# Mouse whole-lens proteome from embryo to juvenile in wild-type and K6W-ubiquitin transgenic mice [1-336 of 673]

Whole lenses were taken from mice at embryonic day 15.5, postnatal day 1 and postnatal day 30, either wild type (C57BL/6J) or transgenic for a lens-expressed ubiquitin in which lysine 6 is replaced by tryptophan (K6W-Ub). This mutant ubiquitin interferes with normal ubiquitin-dependent protein turnover, and the transgenic animals develop congenital cataracts. During lens development, fibre cells fill with crystallins and later degrade their nuclei and other organelles to become transparent. Proteins were compared by isobaric tandem mass tag labelling against a pooled reference.

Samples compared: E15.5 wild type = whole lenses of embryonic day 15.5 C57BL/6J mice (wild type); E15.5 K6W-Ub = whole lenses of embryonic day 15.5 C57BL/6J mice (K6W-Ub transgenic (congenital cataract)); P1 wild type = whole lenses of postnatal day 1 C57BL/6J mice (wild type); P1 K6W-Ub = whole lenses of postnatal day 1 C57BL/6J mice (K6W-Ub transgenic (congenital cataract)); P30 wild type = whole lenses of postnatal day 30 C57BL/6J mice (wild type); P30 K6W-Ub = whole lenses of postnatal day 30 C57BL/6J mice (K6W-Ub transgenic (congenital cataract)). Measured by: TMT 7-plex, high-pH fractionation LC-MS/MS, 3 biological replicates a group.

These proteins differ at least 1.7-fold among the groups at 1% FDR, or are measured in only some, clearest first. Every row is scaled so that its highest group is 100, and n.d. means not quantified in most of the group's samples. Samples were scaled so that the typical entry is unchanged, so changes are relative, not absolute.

gene,E15.5 wild type,E15.5 K6W-Ub,P1 wild type,P1 K6W-Ub,P30 wild type,P30 K6W-Ub
Crybb2,<1,<1,1,<1,81,100
Crygs,<1,<1,7,4,100,93
Cryab,1,1,9,12,71,100
Fabp5,2,2,10,9,100,96
S100a6,3,2,5,16,45,100
Hspb1,2,2,8,5,100,85
Crygc,5,3,21,8,100,69
Crygb/Crygc,5,3,25,7,100,53
Hba,91,100,3,3,4,5
Nbea,4,5,14,16,93,100
Hbz/Hba,89,100,4,3,6,8
S100a4,9,10,21,32,64,100
Hbb-b1,69,100,4,3,5,5
Lgsn,4,3,7,5,88,100
Crygd,6,4,23,9,100,49
Cryba2,10,6,33,19,100,80
Grifin,6,7,15,13,83,100
Dbi,12,10,15,12,51,100
Cryba4,13,8,38,18,100,71
Hmox1,15,11,46,12,100,54
Ass1,14,14,25,29,80,100
Prdx5,18,18,28,33,71,100
Hbb-y,100,78,4,4,9,9
Gstm2,18,17,31,25,97,100
Aldoc/Aldoa,16,17,38,44,91,100
Lgals3,10,14,12,78,53,100
Bfsp1,23,14,56,17,100,51
Gstm1,15,15,42,29,87,100
Ndrg1,15,14,35,20,98,100
Cryba1,15,11,44,28,100,98
Anxa2,13,15,22,49,49,100
Pgam2,22,11,52,22,100,45
Cryaa,15,11,43,31,100,92
Gclc,15,14,21,22,87,100
Gpd1/Gpd1l,17,16,28,35,83,100
Bfsp2,20,14,47,17,100,52
Uchl1,14,13,24,29,65,100
Pacsin3,18,16,39,15,100,100
S100a11,22,22,37,55,64,100
Cryge/Cryga/Crygf/…,16,10,48,19,100,57
Hbb-bh1/Hbb-y,100,85,8,7,15,13
Pygl/Pygm/Pygb,22,21,34,37,81,100
Eno3,24,24,43,53,85,100
Anxa3/Cul5,15,14,20,22,81,100
S100a10,13,19,15,58,52,100
Iqsec1,11,11,14,12,100,68
Cltb,26,30,36,43,79,100
Capn3,100,81,98,64,31,25
Crybb3,24,16,63,40,100,63
Pdlim1,31,24,39,28,84,100
Crybb1,24,18,68,40,100,79
Anxa4,18,18,20,32,45,100
Npm1,94,100,43,50,21,30
Park7,28,23,44,33,89,100
Anxa1,25,25,38,49,100,100
Cd44,23,24,33,42,58,100
Ndufa11,29,24,44,36,100,94
Stard10,29,25,36,35,100,95
Birc7,28,24,53,24,100,75
Ndufb6,22,16,38,28,55,100
Efhd2,25,29,34,28,89,100
Cdc26,86,100,58,62,26,32
Lgals1,26,28,25,50,63,100
Ppl,29,27,44,61,96,100
Acyp2,35,32,52,42,100,82
Ncl,90,100,60,72,27,32
Paics,31,25,49,24,100,78
Sri,34,30,47,50,55,100
Ctnna2,29,33,53,49,100,90
Hspd1,100,83,56,56,33,30
Pcp4,44,34,100,49,98,98
Paip2,94,100,60,54,27,32
Ptma,93,100,38,53,17,20
Cryga,31,20,86,30,100,29
Mocs2,29,25,48,36,100,88
Csrp1,35,34,35,39,100,79
Me1,34,38,54,67,87,100
Gstm5/Gstm1/Gstm2/…,31,32,60,48,90,100
Ggct,37,25,98,35,100,83
Glo1,32,27,50,47,73,100
Gpd1l,30,29,40,33,100,79
Rbp1,36,39,27,32,62,100
Pebp1,39,29,61,47,85,100
Pcna,99,100,46,48,35,33
Mtpn,29,22,45,32,73,100
Kctd12,32,28,39,45,100,74
Hmga2,100,73,57,76,30,26
Cryz,39,38,65,68,91,100
Cycs,100,86,50,63,22,29
Set,89,100,58,69,31,33
Tagln2,28,28,31,44,45,100
Pura,34,38,48,50,80,100
Cst3,27,35,29,58,33,100
Mip,21,25,39,43,73,100
Marcksl1,99,100,53,52,35,34
Cnrip1,37,39,57,62,100,89
H1-5,98,100,52,67,16,29
Hnrnpu,80,100,57,63,32,32
Rpl35,96,100,73,53,54,25
H2bc14/H2bc26,100,98,21,48,22,44
Nol3,40,31,57,48,100,86
Fabp3/Fabp7,33,46,25,100,24,43
Pgm5/Pgm1,42,38,80,72,100,87
Pea15,47,38,62,45,87,100
Dnajb2,39,34,62,35,100,82
Fam136a,100,75,63,62,30,33
Clic5,22,20,22,19,100,87
Ndufa13,31,29,55,45,87,100
Fbxo3,33,34,31,37,100,76
Gamt,41,36,100,61,94,86
Eno2,26,21,33,50,55,100
Ephx2,42,41,54,53,100,96
Alb,28,50,71,100,22,77
H2ac20/H2ac21/H2ac8/…,100,96,21,48,29,45
Pgk1,41,44,74,91,71,100
H2bc26,100,83,23,53,31,41
Ptpra,37,32,54,46,100,85
Srsf6,88,100,56,64,38,41
Acad11,44,31,30,35,100,80
Cdv3,100,82,88,77,44,45
Gyg1,37,33,63,47,100,89
Pcbd1/Pcbd2,36,33,46,44,76,100
H1-3,100,90,59,73,16,25
Pdia6,100,94,95,87,45,42
Ahsg,18,26,39,53,31,100
Scrn3,46,39,54,43,96,100
Calr,100,92,73,74,30,38
Cdk1,98,100,36,32,43,35
Celf1,90,100,88,80,36,48
H2az1,85,100,22,46,36,46
Ybx1,100,89,68,56,47,40
Rps21,100,78,92,75,43,55
Stat1,37,34,71,48,88,100
Snrpg,84,87,55,100,38,42
Hnrnpf,75,100,59,87,41,48
H3-5/H3c1/H3c2,86,100,25,72,27,59
Ivns1abp,42,42,55,62,91,100
H2ax,99,100,27,55,40,86
Gnas,33,34,47,40,79,100
Ube2o,35,32,56,35,100,93
Lim2,39,32,82,49,100,97
Btf3,100,92,77,78,43,49
Scrn1,46,41,68,65,91,100
Rnh1,44,41,64,70,91,100
Tppp3,39,36,57,70,89,100
Basp1,47,44,46,39,81,100
H1-1,91,100,43,52,20,21
Manf,100,100,73,77,40,54
H1-4/H1-2/H1-3,85,100,49,55,16,27
Ndufa4,100,95,64,54,43,45
Hsp90b1,100,95,76,84,40,43
Caprin2,61,34,100,37,34,34
Rps15,98,100,84,81,40,43
Gsn,39,33,67,65,75,100
Ppp1cb,37,37,43,37,70,100
Mcfd2,97,100,64,67,36,46
Eif4a2,42,39,62,53,99,100
Hmgb2,88,100,44,41,33,25
H4c1,100,95,23,68,34,67
Capn1,44,44,58,62,100,95
Ak1,38,38,63,71,78,100
Pakap,41,37,68,55,100,79
Ddx5,77,100,57,66,47,40
Rras/Rras2,39,45,55,77,77,100
Ndrg4,33,55,37,100,49,48
Ca2,84,100,23,74,42,88
Rps19,100,84,83,73,42,55
Capn2,47,46,63,66,100,98
Gja8,73,55,100,56,38,34
Anxa6,44,54,69,100,72,81
Trim28,94,100,61,64,46,49
Rragc,34,36,50,40,97,100
Hist1h2af,100,81,23,48,21,57
Flnc,36,41,32,100,56,50
Galnt2,100,85,68,66,47,40
Hadh,100,94,82,90,40,43
C1qbp,98,100,58,71,35,42
Snta1,38,44,64,57,95,100
Cotl1,45,36,85,59,95,100
Igf2bp1,87,100,62,61,49,39
Pygb,46,45,49,52,89,100
Tpp1,63,61,73,100,29,48
Hmgn3,56,38,100,62,61,64
Hspa1b,39,52,40,100,61,78
St13,90,83,100,92,44,55
Gdi2,45,41,86,80,100,96
H1-2/H1-3,87,100,59,59,20,34
Scrn2,48,42,64,56,100,81
Hnrnpa2b1/Hnrnpa1/Hnrnpa0/…,90,100,68,75,29,38
Apoh,36,42,50,100,49,46
Serpinb6,37,45,43,71,84,100
Tnfaip8,65,68,62,100,40,43
Hnrnpab,100,90,58,70,37,40
Ndufc2,49,47,78,73,100,93
Rbm10/Rbm5,94,100,61,70,43,66
Hspe1,100,80,69,65,50,37
Mybbp1a,95,100,52,62,51,46
Zc3h15,100,98,79,87,54,49
Atg3,48,41,55,46,85,100
Rpl37,100,96,92,65,67,33
Gja3,43,42,77,59,100,88
Dynll2,43,45,63,59,100,92
Igf2r,99,100,83,98,49,49
Hmga1,100,77,51,78,23,29
Nasp,81,100,42,40,43,40
Dstn/Cfl2/Cfl1,42,43,64,65,73,100
Hmgb1,89,100,53,63,28,35
Nap1l1/Nap1l4,73,54,100,80,42,43
H2ac8/Hist1h2af/H2ac15,92,100,19,49,63,54
Celf2/Celf1,93,100,85,83,41,47
Blvra,44,40,76,57,100,75
Septin9,97,100,83,94,49,52
Afp,36,100,30,39,22,25
Sord,46,50,53,57,94,100
Gtf2e2,95,100,44,64,37,49
Hat1,90,100,62,57,42,41
Pdia3,100,99,78,89,40,49
Actn2,35,37,68,61,81,100
Cops5,44,44,70,62,100,99
Smarca1/Smarca5,90,100,54,88,35,54
Nes,100,89,43,50,62,51
Lyar,72,100,41,57,41,33
Creld2,100,96,55,66,34,51
Glrx5,95,100,61,66,40,47
Mdh1,54,50,71,80,81,100
Ccdc50,100,82,65,41,72,72
Dync1i1,51,34,53,47,100,91
Fubp1,91,100,61,67,46,50
Snrpb2/Snrpa,100,100,73,81,43,68
Cndp2,54,52,61,66,88,100
Canx,100,95,80,86,41,51
Sirt2,45,43,65,50,99,100
Gdi1/Gdi2,54,50,88,79,100,94
Palm/Pakap,52,39,70,55,100,90
Fn3krp,51,43,96,80,100,93
Atp5if1,95,100,82,98,33,54
Tbcb,48,40,78,57,100,97
Cyrib,52,45,70,70,93,100
Dnaja1,96,100,82,80,51,53
Tf,41,67,58,100,35,99
Ppp2ca,48,47,40,44,42,100
Rps28,100,80,91,71,47,50
Gfap/Krt79/Krt76/…,63,69,40,100,30,32
Akr1a1,48,45,75,69,100,97
Atp5f1e,100,93,78,96,34,37
Mettl26,52,49,67,53,100,94
Vwa5a,51,48,84,89,97,100
Casp7,51,44,100,40,94,65
Mcm4,82,100,44,46,52,41
Capns1,46,44,55,73,82,100
Hnrnpk,92,100,69,72,42,42
Txndc5,100,93,89,79,47,56
Gclm,57,54,67,69,98,100
Stmn1,68,100,34,38,49,57
Puf60,94,100,69,79,52,51
Crygn,52,42,100,59,99,72
Hebp2,43,40,69,56,100,81
Crocc,39,39,57,38,100,54
Scpep1,97,100,72,98,43,62
Rcn3,76,94,74,100,50,47
Sec14l1,44,44,53,57,100,81
Clu,37,41,40,37,54,100
Mdk,66,92,100,85,40,34
Nme3,51,48,39,46,93,100
Nedd4,91,100,82,79,52,57
Plaat3,49,43,100,50,76,87
Prkcsh,100,98,84,87,45,55
Got2,100,95,68,80,45,56
Tiprl,40,39,56,48,100,80
Anxa5,43,43,48,72,60,100
Vim,67,72,48,100,38,36
Gc,58,66,59,77,39,100
Tnrc6b,81,62,100,49,58,45
Cbx3,83,100,52,67,47,51
Ddah1,43,44,49,61,81,100
Arpc1b,48,50,50,79,82,100
Igf2bp3,100,100,72,70,60,46
Mdh2,100,89,73,85,45,47
Fus,91,100,59,63,35,38
Anxa7,57,60,57,85,88,100
Ppp1r1a,50,48,63,64,100,83
Psat1,57,53,79,81,89,100
Tsr1,97,100,61,63,56,48
Ak2,100,93,90,89,50,55
Bpnt1,49,45,89,66,100,97
Ppia,60,48,80,60,92,100
Mgarp,53,47,88,97,96,100
P4hb,100,99,73,86,45,50
Hopx,74,39,100,72,52,51
Gpx4,50,51,64,65,91,100
Srsf5,100,98,71,82,48,48
Hmbs,100,95,47,49,46,52
Hagh,57,54,73,76,96,100
Sub1,86,100,56,86,40,53
Erich5,48,47,50,56,97,100
Rpl23,93,100,92,84,65,46
Arl3,58,48,86,71,100,99
Mapk3/Mapk1,52,55,71,73,88,100
Hmgb3/Hmgb2,93,100,57,68,44,41
Nap1l4,59,42,100,73,85,79
Lrrc59,100,96,67,75,42,49
Gstm7,38,37,68,68,82,100
Chd4,77,100,58,64,51,48
Carhsp1,56,43,85,69,92,100
Sf3b6,82,100,57,76,46,52
Ubap2,100,92,61,68,47,49
Rps13,100,92,91,77,53,43
Sccpdh,92,90,100,94,51,63
Esd,55,54,72,80,92,100
Gstp1,56,40,100,65,93,92
Bub3,85,100,57,68,48,48
Tubb6,46,44,66,61,82,100
Sf1,100,96,71,70,53,44
Pklr,66,100,37,47,68,50
Qdpr,56,53,59,62,83,100
Hdhd2,57,47,70,61,84,100
Inf2,45,48,44,45,93,100
Tacc2,56,51,56,63,100,87
Prmt1,91,100,79,82,58,55
Hmgn2,100,77,54,64,25,42
Cbx5,84,100,50,62,46,44
Tdrd7,85,68,100,77,57,50
Smco3,53,44,89,44,95,100
Atp5f1a,100,100,83,92,41,48
Man2c1,54,50,60,52,97,100
Eml2,52,50,76,74,100,92
Serpinh1,83,100,62,60,44,47
Limd2,93,100,56,63,59,50
Rpl36a,98,100,99,67,82,42
Eny2,92,100,72,85,52,54
Hdac1/Hdac2,87,100,60,70,55,53
Ptgr2,57,51,93,81,80,100
Fhl1,48,51,60,81,100,99
Decr1,100,93,88,96,54,66
Ahsp,67,100,38,36,47,43
Snca,98,100,39,39,50,50

Many crystallins, including beta-crystallin B2 and several gamma-crystallins, are near the bottom of their range at E15.5 and climb to their highest at P30, matching progressive fibre-cell maturation. Haemoglobins, including the embryonic zeta and epsilon-Y2 chains, peak at E15.5, most likely from the blood-filled vascular network that surrounds the embryonic lens rather than from lens cells themselves. Galectin-3 is far higher in P1 K6W-Ub lenses than in P1 wild type.